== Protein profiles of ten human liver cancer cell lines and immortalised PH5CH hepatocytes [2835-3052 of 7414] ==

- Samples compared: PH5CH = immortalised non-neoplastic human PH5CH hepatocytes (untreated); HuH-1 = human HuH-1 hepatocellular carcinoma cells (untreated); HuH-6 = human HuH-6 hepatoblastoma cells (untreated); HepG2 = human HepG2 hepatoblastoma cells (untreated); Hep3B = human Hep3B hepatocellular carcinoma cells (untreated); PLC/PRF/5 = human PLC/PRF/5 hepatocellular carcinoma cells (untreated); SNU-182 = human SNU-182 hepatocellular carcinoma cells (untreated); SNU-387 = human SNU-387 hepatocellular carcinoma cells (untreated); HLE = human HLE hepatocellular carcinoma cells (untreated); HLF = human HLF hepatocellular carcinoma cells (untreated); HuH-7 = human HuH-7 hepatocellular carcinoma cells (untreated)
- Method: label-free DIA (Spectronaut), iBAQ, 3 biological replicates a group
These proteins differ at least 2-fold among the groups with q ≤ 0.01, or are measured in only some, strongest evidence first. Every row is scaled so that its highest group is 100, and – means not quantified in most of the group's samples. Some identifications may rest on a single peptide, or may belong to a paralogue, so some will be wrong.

Gene	Name	PH5CH	HuH-1	HuH-6	HepG2	Hep3B	PLC/PRF/5	SNU-182	SNU-387	HLE	HLF	HuH-7
CHAF1A	Chromatin assembly factor 1 subunit A	90	100	59	42	88	43	25	44	81	79	85
GSTM2	Glutathione S-transferase Mu 2	13	68	15	24	28	55	100	75	24	12	78
PBXIP1	Pre-B-cell leukemia transcription factor-interacting protein 1	30	28	87	41	94	62	29	65	38	42	100
TM9SF2	Transmembrane 9 superfamily member 2	22	22	65	43	44	100	33	35	7	16	48
C8orf33	UPF0488 protein C8orf33	100	100	67	36	76	61	92	15	73	60	58
ITPR2	Inositol 1,4,5-trisphosphate-gated calcium channel ITPR2	10	4	8	100	18	36	16	35	6	6	6
IFRD2	Interferon-related developmental regulator 2	42	100	50	28	37	28	14	7	54	41	16
DPH1	2-(3-amino-3-carboxypropyl)histidine synthase subunit 1	35	100	59	33	19	20	18	24	42	35	29
TULP3	Tubby-related protein 3	27	26	26	14	32	28	7	25	100	90	17
LDLRAP1	Low density lipoprotein receptor adapter protein 1	9	29	100	24	–	16	45	54	34	42	7
FBXL20	F-box/LRR-repeat protein 20	26	–	24	60	17	–	100	78	35	16	9
SGTA	Small glutamine-rich tetratricopeptide repeat-containing protein alpha	67	40	20	30	100	13	36	71	65	32	58
GDPGP1	GDP-D-glucose phosphorylase 1	8	33	9	5	15	100	–	–	10	17	11
CTBP2	C-terminal-binding protein 2	84	19	78	34	47	74	58	64	75	100	30
TBC1D1	TBC1 domain family member 1	56	18	100	6	35	6	57	–	80	86	23
TUFM	Elongation factor Tu, mitochondrial	48	46	26	100	67	39	30	34	53	42	38
IL6ST	Interleukin-6 receptor subunit beta	81	69	63	70	34	30	10	55	88	88	100
EPS15	Epidermal growth factor receptor substrate 15	29	26	33	24	22	23	36	100	42	31	27
UBA5	Ubiquitin-like modifier-activating enzyme 5	63	87	66	53	80	57	64	68	22	24	100
FLRT2	Leucine-rich repeat transmembrane protein FLRT2	–	–	9	–	100	13	23	7	–	–	17
PRDX6	Peroxiredoxin-6	30	100	44	59	73	56	35	63	19	29	45
EHD3	EH domain-containing protein 3	74	31	27	22	36	29	49	100	51	75	30
SLC25A1	Tricarboxylate transport protein, mitochondrial	23	58	47	88	71	46	46	47	20	31	100
SYT1	Synaptotagmin-1	–	6	31	–	–	40	100	–	8	26	8
RO60	RNA-binding protein RO60	47	27	19	51	53	49	100	41	29	41	34
NRBP2	Nuclear receptor-binding protein 2	39	3	23	5	–	19	40	100	28	6	–
KCTD1	BTB/POZ domain-containing protein KCTD1	58	95	65	66	98	92	100	98	28	19	76
MLPH	Melanophilin	100	33	–	9	–	72	–	78	28	18	–
AMDHD2	N-acetylglucosamine-6-phosphate deacetylase	30	94	48	76	88	73	7	21	94	100	86
GPALPP1	GPALPP motifs-containing protein 1	95	20	30	56	26	24	100	78	36	32	34
GUSB	Beta-glucuronidase	42	41	21	38	100	75	31	54	8	24	25
GNA13	Guanine nucleotide-binding protein subunit alpha-13	45	100	61	55	37	40	34	91	60	57	70
ASB6	Ankyrin repeat and SOCS box protein 6	43	100	28	–	41	24	64	7	76	69	54
ERCC6	Chimeric ERCC6-PGBD3 protein	64	11	100	4	8	7	21	6	15	24	4
PRC1	Protein regulator of cytokinesis 1	98	40	100	26	71	59	17	53	56	59	90
RELL1	RELT-like protein 1	42	12	40	100	41	49	41	32	45	56	43
GOPC	Golgi-associated PDZ and coiled-coil motif-containing protein	23	37	26	61	23	43	70	100	34	44	47
COPG1	Coatomer subunit gamma-1	34	57	68	59	58	100	56	68	38	41	67
RILP	Rab-interacting lysosomal protein	5	95	100	48	26	–	–	25	30	33	10
HSD3B1	3 beta-hydroxysteroid dehydrogenase/Delta 5-->4-isomerase type 1	–	2	100	–	–	–	–	–	–	–	–
NUDT3	Diphosphoinositol polyphosphate phosphohydrolase 1	43	62	5	82	70	100	48	26	59	53	33
HINT2	Adenosine 5'-monophosphoramidase HINT2	33	34	31	29	51	75	50	100	24	14	88
N4BP2	NEDD4-binding protein 2	8	18	18	23	100	32	20	–	23	61	27
GFUS	GDP-L-fucose synthase	80	24	43	66	75	50	100	31	29	39	68
AK6	Adenylate kinase isoenzyme 6	33	45	51	19	32	36	20	36	100	70	43
NDUFAF6	NADH dehydrogenase (ubiquinone) complex I, assembly factor 6	34	100	85	81	64	–	61	–	33	13	67
RBPJ	Recombining binding protein suppressor of hairless	74	23	29	29	55	15	41	48	36	48	100
SMC4	Structural maintenance of chromosomes protein 4	100	58	53	24	63	34	37	61	57	47	58
REPIN1	DNA-binding protein REPIN1	31	92	49	71	100	43	25	21	15	20	57
TLE3	Transducin-like enhancer protein 3	67	76	78	31	–	70	100	98	32	4	40
HOMER1	Homer protein homolog 1	5	41	49	42	29	21	100	–	4	20	56
PPP1R13B	Apoptosis-stimulating of p53 protein 1	66	16	17	48	61	59	100	–	34	17	23
ITM2C	Integral membrane protein 2C	65	12	86	80	35	11	100	46	17	8	92
H1-4	Histone H1.4	69	39	46	75	44	35	33	100	31	36	48
POLR2I	DNA-directed RNA polymerase II subunit RPB9	68	45	21	24	72	8	28	57	100	48	58
SMARCD3	SWI/SNF-related matrix-associated actin-dependent regulator of chromatin subfamily D member 3	45	34	73	39	49	38	100	19	33	44	96
ACTR3	Actin-related protein 3	42	38	39	32	47	33	66	100	32	30	37
COBL	Protein cordon-bleu	–	32	50	17	100	26	8	–	–	–	18
BCOR	BCL-6 corepressor	29	100	–	51	4	16	20	–	71	72	51
RPL26L1	Ribosomal protein uL24-like	27	19	33	37	17	37	100	32	71	51	37
AKAP10	A-kinase anchor protein 10, mitochondrial	31	73	25	16	23	26	100	28	43	49	21
RRAD	GTP-binding protein RAD	94	–	29	28	7	15	25	100	11	7	10
PRKCI	Protein kinase C iota type	55	56	51	31	65	100	80	22	51	52	47
EXOC2	Exocyst complex component 2	57	66	25	45	77	58	79	100	49	51	32
AKAP9	A-kinase anchor protein 9	21	40	45	48	49	52	100	68	24	36	62
NCKAP5L	Nck-associated protein 5-like	100	57	–	19	39	69	57	6	27	16	23
PDIA3	Protein disulfide-isomerase A3	52	49	51	87	86	100	59	74	33	33	58
SNTB2	Beta-2-syntrophin	46	39	23	88	34	34	29	100	37	52	88
PACC1	Proton-activated chloride channel	81	8	13	31	40	20	100	7	17	55	64
PSMG2	Proteasome assembly chaperone 2	40	63	45	42	28	100	74	53	57	70	26
H1-10	Histone H1.10	93	41	79	100	54	30	71	99	12	32	45
DPH6	Diphthine--ammonia ligase	20	100	60	30	55	62	9	17	85	97	13
SLC25A26	Mitochondrial S-adenosylmethionine carrier protein	–	49	46	100	52	74	21	–	4	–	39
NR2F6	Nuclear receptor subfamily 2 group F member 6	49	48	64	75	57	74	71	4	–	40	100
FXR1	RNA-binding protein FXR1	86	67	100	54	95	24	89	45	66	86	88
EEA1	Early endosome antigen 1	30	65	70	86	47	61	38	100	99	99	70
COG2	Conserved oligomeric Golgi complex subunit 2	36	49	50	100	25	92	69	81	29	24	68
DHFR	Dihydrofolate reductase	42	64	25	18	26	17	18	38	100	54	27
CACTIN	Splicing factor Cactin	35	66	26	47	100	35	18	34	31	29	67
PPCDC	Phosphopantothenoylcysteine decarboxylase	36	56	70	16	55	36	36	5	100	93	18
PLPP6	Polyisoprenoid diphosphate/phosphate phosphohydrolase PLPP6	11	13	24	100	50	16	48	20	14	22	37
TMCO4	Transmembrane and coiled-coil domain-containing protein 4	–	4	7	–	–	22	12	100	1	4	–
HSPA5	Endoplasmic reticulum chaperone BiP	32	28	52	100	44	55	39	47	32	28	59
ARHGEF26	Rho guanine nucleotide exchange factor 26	74	33	62	–	100	20	10	–	4	18	63
ACOX2	Peroxisomal acyl-coenzyme A oxidase 2	–	–	86	100	–	–	7	–	–	–	–
CUSTOS	Protein CUSTOS	75	94	100	59	76	74	51	24	68	71	49
MTM1	Myotubularin	36	100	20	93	56	62	69	50	22	28	46
HGH1	Protein HGH1 homolog	80	37	19	11	56	20	100	15	78	31	48
TMEM177	Transmembrane protein 177	36	44	27	100	47	21	31	28	14	11	53
SMYD5	Protein-lysine N-trimethyltransferase SMYD5	37	63	67	100	66	65	50	21	83	76	64
HOOK3	Protein Hook homolog 3	89	23	45	31	23	42	47	100	61	50	65
QTRT2	Queuine tRNA-ribosyltransferase accessory subunit 2	81	80	51	100	91	65	73	19	55	54	89
GART	Trifunctional purine biosynthetic protein adenosine-3	47	37	57	45	85	100	35	26	51	70	30
POP7	Ribonuclease P protein subunit p20	42	62	54	43	43	100	28	32	29	32	35
XPO7	Exportin-7	62	30	47	100	96	87	29	79	93	89	93
PCNT	Pericentrin	48	38	45	13	100	75	74	36	73	63	14
UBE2H	Ubiquitin-conjugating enzyme E2 H	61	26	33	22	36	50	53	100	31	23	40
ETNK1	Ethanolamine kinase 1	36	42	22	36	51	100	16	7	33	28	57
HMGB3	High mobility group protein B3	87	77	62	57	44	21	74	100	57	44	42
INIP	SOSS complex subunit C	86	95	100	60	69	83	43	9	50	60	87
COG3	Conserved oligomeric Golgi complex subunit 3	32	52	55	95	26	100	72	89	23	28	73
CHCHD5	Coiled-coil-helix-coiled-coil-helix domain-containing protein 5	87	–	5	84	95	70	15	69	100	57	72
COQ3	Ubiquinone biosynthesis O-methyltransferase, mitochondrial	42	100	62	59	60	90	23	67	86	79	41
CCL20	C-C motif chemokine 20	–	9	–	26	21	90	–	–	–	–	100
VPS45	Vacuolar protein sorting-associated protein 45	39	42	35	34	36	52	100	63	38	35	28
PDK3	[Pyruvate dehydrogenase (acetyl-transferring)] kinase isozyme 3, mitochondrial	4	4	30	14	–	97	100	60	23	17	31
VRK1	Serine/threonine-protein kinase VRK1	45	59	76	43	27	88	100	26	52	55	56
COG7	Conserved oligomeric Golgi complex subunit 7	23	39	10	52	15	100	27	49	17	20	22
FGFR1	Fibroblast growth factor receptor 1	–	–	70	2	–	–	–	–	100	62	4
WDR75	WD repeat-containing protein 75	46	81	84	100	35	98	51	17	73	83	36
NUDCD2	NudC domain-containing protein 2	41	15	18	26	26	26	56	70	100	52	24
KMT2D	Histone-lysine N-methyltransferase 2D	46	35	60	38	55	55	50	10	48	51	100
DNAJB2	DnaJ homolog subfamily B member 2	60	23	33	18	41	20	48	100	46	42	39
MCM3	DNA replication licensing factor MCM3	84	73	67	42	100	38	36	35	96	88	74
SKA2	Spindle and kinetochore-associated protein 2	100	15	76	11	37	8	–	44	62	45	39
RPAP3	RNA polymerase II-associated protein 3	52	52	56	26	34	46	44	33	100	81	60
PTMS	Parathymosin	66	10	26	9	43	17	31	94	100	43	52
DIABLO	Diablo IAP-binding mitochondrial protein	64	24	66	100	72	94	90	80	65	71	91
EVPL	Envoplakin	3	15	20	100	–	11	–	–	–	–	–
FOXO3B	Forkhead box protein O3B	61	–	8	–	13	–	100	–	31	22	9
EXT2	Exostosin-2	22	36	100	48	18	46	35	16	59	43	24
FXR2	RNA-binding protein FXR2	100	64	59	30	46	32	65	59	69	77	73
ARMC6	Armadillo repeat-containing protein 6	46	41	44	42	100	80	36	22	47	52	91
GRAMD4	GRAM domain-containing protein 4	9	6	100	64	80	7	10	4	3	–	55
TPST2	Protein-tyrosine sulfotransferase 2	24	19	7	12	24	–	–	100	–	–	–
TTC28	Tetratricopeptide repeat protein 28	23	7	94	100	58	66	19	2	45	60	43
EPHB3	Ephrin type-B receptor 3	–	4	–	5	–	5	100	–	–	–	–
BAG2	BAG family molecular chaperone regulator 2	58	100	66	53	52	49	19	59	67	53	45
OPA1	Dynamin-like GTPase OPA1, mitochondrial	84	86	62	79	84	85	100	72	33	32	47
KMT2B	Histone-lysine N-methyltransferase 2B	2	26	79	78	55	100	5	–	57	31	81
GRB7	Growth factor receptor-bound protein 7	9	15	36	67	100	69	11	–	27	21	36
PDXP	Chronophin	34	47	23	100	59	28	33	44	25	32	44
CUX1	Protein CASP	43	28	24	32	38	41	94	100	24	17	42
PATJ	InaD-like protein	13	65	100	10	32	44	8	14	14	13	12
RHOBTB3	Rho-related BTB domain-containing protein 3	39	–	–	4	8	–	60	100	17	35	3
ATF7	Cyclic AMP-dependent transcription factor ATF-7	54	41	39	42	41	27	18	62	100	88	46
HEG1	Protein HEG homolog 1	43	33	52	14	14	18	84	96	36	38	100
FAM118A	Protein FAM118A	18	13	87	100	–	–	18	–	10	15	57
TXNDC5	Thioredoxin domain-containing protein 5	24	35	43	71	64	40	100	87	45	34	52
C1QTNF3	Complement C1q tumor necrosis factor-related protein 3	25	18	13	46	34	–	57	100	18	10	48
DSE	Dermatan-sulfate epimerase	28	–	–	–	100	3	36	10	16	15	5
RARS2	Probable arginine--tRNA ligase, mitochondrial	26	42	57	100	45	68	30	82	35	33	61
VPS36	Vacuolar protein-sorting-associated protein 36	35	48	33	46	13	100	64	48	29	53	48
NDUFA10	NADH dehydrogenase [ubiquinone] 1 alpha subcomplex subunit 10, mitochondrial	29	55	39	100	31	37	44	53	35	37	39
MCTS1	Malignant T-cell-amplified sequence 1	39	26	38	36	28	64	100	46	40	55	24
PLEKHA1	Pleckstrin homology domain-containing family A member 1	22	34	33	18	18	100	34	27	28	34	32
COQ5	2-methoxy-6-polyprenyl-1,4-benzoquinol methylase, mitochondrial	6	43	59	100	18	52	40	11	37	36	9
GIPC1	PDZ domain-containing protein GIPC1	100	29	40	18	73	54	97	61	44	44	55
TLE5	TLE family member 5	52	64	23	25	100	11	89	57	38	24	39
SPATS2	Spermatogenesis-associated serine-rich protein 2	74	67	52	35	56	57	49	21	100	89	58
SESN2	Sestrin-2	14	24	100	30	71	21	19	13	17	14	36
GALNT1	Polypeptide N-acetylgalactosaminyltransferase 1	24	23	18	48	100	40	78	20	18	32	69
DNAJC25	DnaJ homolog subfamily C member 25	7	36	44	42	12	37	45	100	14	14	34
HSPA14	Heat shock 70 kDa protein 14	64	94	61	39	46	100	46	62	28	36	59
DOK1	Docking protein 1	57	–	–	–	–	–	100	–	–	–	3
NDUFA12	NADH dehydrogenase [ubiquinone] 1 alpha subcomplex subunit 12	36	53	36	100	23	51	38	50	39	36	39
FAHD2A	Oxaloacetate tautomerase FAHD2A, mitochondrial	53	66	82	69	33	84	49	100	34	34	49
CCNB1	G2/mitotic-specific cyclin-B1	84	34	100	20	58	28	31	41	100	65	58
PEX13	Peroxisomal membrane protein PEX13	12	87	44	50	68	75	32	13	22	24	100
SUGCT	Succinyl-CoA:glutarate CoA-transferase	9	44	30	100	47	29	56	–	12	12	33
R3HCC1L	Coiled-coil domain-containing protein R3HCC1L	69	13	100	3	12	9	11	7	37	67	18
MAP2K7	Dual specificity mitogen-activated protein kinase kinase 7	92	47	59	42	100	27	44	22	33	29	70
COMMD8	COMM domain-containing protein 8	60	12	17	4	68	19	38	67	100	25	43
BCLAF3	BCLAF1 and THRAP3 family member 3	–	–	–	–	3	8	58	100	2	–	–
LHFPL2	LHFPL tetraspan subfamily member 2 protein	33	83	100	49	28	19	79	69	94	77	97
C7orf25	UPF0415 protein C7orf25	70	17	38	6	100	51	61	64	52	66	13
LRG1	Leucine-rich alpha-2-glycoprotein	–	45	–	2	32	11	–	–	100	–	14
TNKS1BP1	182 kDa tankyrase-1-binding protein	100	36	43	26	60	41	97	98	62	75	45
ARHGEF35	Rho guanine nucleotide exchange factor 35	44	35	41	6	100	23	48	16	24	10	53
NFS1	Cysteine desulfurase	51	93	74	100	50	100	60	32	77	80	55
PGRMC1	Membrane-associated progesterone receptor component 1	21	23	13	16	14	14	100	57	30	11	28
PHF2	Lysine-specific demethylase PHF2	45	32	18	27	49	7	43	100	12	25	14
RALY	RNA-binding protein Raly	48	48	54	100	60	29	49	84	51	51	71
SLC25A13	Electrogenic aspartate/glutamate antiporter SLC25A13, mitochondrial	34	79	81	77	80	100	96	43	39	36	48
GRB14	Growth factor receptor-bound protein 14	–	72	–	7	100	34	–	–	55	31	69
NUCKS1	Nuclear ubiquitous casein and cyclin-dependent kinase substrate 1	60	18	28	39	98	9	51	100	12	27	42
ZDHHC12	Palmitoyltransferase ZDHHC12	–	27	100	18	62	78	7	9	37	33	32
FTO	Alpha-ketoglutarate-dependent dioxygenase FTO	38	54	22	82	26	21	55	93	100	58	36
PLAUR	Urokinase plasminogen activator surface receptor	7	–	–	–	–	–	100	2	21	18	–
ERF	ETS domain-containing transcription factor ERF	28	19	23	25	100	30	49	37	43	49	54
PIGO	GPI ethanolamine phosphate transferase 3, catalytic subunit	27	48	72	42	40	100	73	70	16	15	41
CYRIB	CYFIP-related Rac1 interactor B	87	38	49	33	65	27	100	45	32	23	38
WASH6P	WAS protein family homolog 6	48	88	82	66	14	–	93	77	100	63	84
SIRT1	NAD-dependent protein deacetylase sirtuin-1	71	40	52	43	32	22	74	20	71	100	46
LACTB	Serine beta-lactamase-like protein LACTB, mitochondrial	60	45	16	43	89	100	51	54	14	29	72
FKBP15	FK506-binding protein 15	40	39	38	38	32	27	30	100	34	36	45
GABARAPL2	Gamma-aminobutyric acid receptor-associated protein-like 2	90	19	41	88	30	43	81	67	43	80	100
PPCS	Phosphopantothenate--cysteine ligase	29	100	73	56	41	99	53	78	73	81	61
PI4KB	Phosphatidylinositol 4-kinase beta	95	83	21	19	93	57	100	71	60	70	58
RBMXL1	RNA binding motif protein, X-linked-like-1	32	92	39	51	34	100	28	73	68	61	23
SUZ12	Polycomb protein SUZ12	63	76	53	48	59	64	34	24	88	100	67
UBN2	Ubinuclein-2	40	83	54	44	76	36	27	5	9	7	100
C4BPA	C4b-binding protein alpha chain	32	13	41	100	40	33	60	54	18	20	45
TDG	G/T mismatch-specific thymine DNA glycosylase	40	51	37	30	72	57	100	20	26	33	53
MRPL34	Large ribosomal subunit protein bL34m	33	71	52	100	49	49	44	13	48	39	44
CNTNAP1	Contactin-associated protein 1	100	6	35	96	48	35	47	28	89	82	75
POP5	Ribonuclease P/MRP protein subunit POP5	47	100	83	66	43	43	7	–	47	40	10
SIRT3	NAD-dependent protein deacetylase sirtuin-3, mitochondrial	28	35	39	100	55	40	55	37	42	41	20
PHYKPL	5-phosphohydroxy-L-lysine phospho-lyase	24	10	–	21	2	6	96	100	–	14	–
CNRIP1	CB1 cannabinoid receptor-interacting protein 1	5	–	–	–	6	–	18	93	51	100	–
UBA6	Ubiquitin-like modifier-activating enzyme 6	67	49	27	56	100	81	52	56	47	50	52
PASK	PAS domain-containing serine/threonine-protein kinase	69	–	63	92	94	8	7	–	77	100	13
ABCE1	ATP-binding cassette sub-family E member 1	64	55	41	43	40	56	57	37	100	94	48
SMARCA1	SWI/SNF-related matrix-associated actin-dependent regulator of chromatin subfamily A member 1	51	92	37	79	100	67	61	17	41	40	99
PPOX	Protoporphyrinogen oxidase	29	100	18	82	52	66	54	65	34	47	32
PLTP	Phospholipid transfer protein	46	12	30	20	44	–	25	100	8	12	49
POMP	Proteasome maturation protein	56	11	17	5	17	9	97	100	72	11	13
SAMD9L	Sterile alpha motif domain-containing protein 9-like	–	–	–	–	–	–	–	100	–	–	3
CDR2L	Cerebellar degeneration-related protein 2-like	50	50	34	5	–	61	100	16	11	12	14
NFAT5	Nuclear factor of activated T-cells 5	32	12	41	69	16	24	23	20	100	54	31
DUSP3	Dual specificity protein phosphatase 3	37	25	30	36	99	50	26	33	100	79	78
MAN1A1	Mannosyl-oligosaccharide 1,2-alpha-mannosidase IA	–	30	21	92	45	100	–	7	15	19	99
MDH1	Malate dehydrogenase, cytoplasmic	33	31	42	67	76	96	100	42	50	46	54
ALDH7A1	Alpha-aminoadipic semialdehyde dehydrogenase	33	60	34	100	50	75	98	60	42	38	48
AIDA	Axin interactor, dorsalization-associated protein	61	44	36	29	45	50	100	96	68	66	69
PLSCR3	Phospholipid scramblase 3	100	30	–	17	39	17	56	73	73	88	8
EEF1AKMT4	EEF1A lysine methyltransferase 4	12	100	50	10	45	99	20	40	31	10	66
GGH	Gamma-glutamyl hydrolase	43	23	90	97	26	100	39	22	19	19	64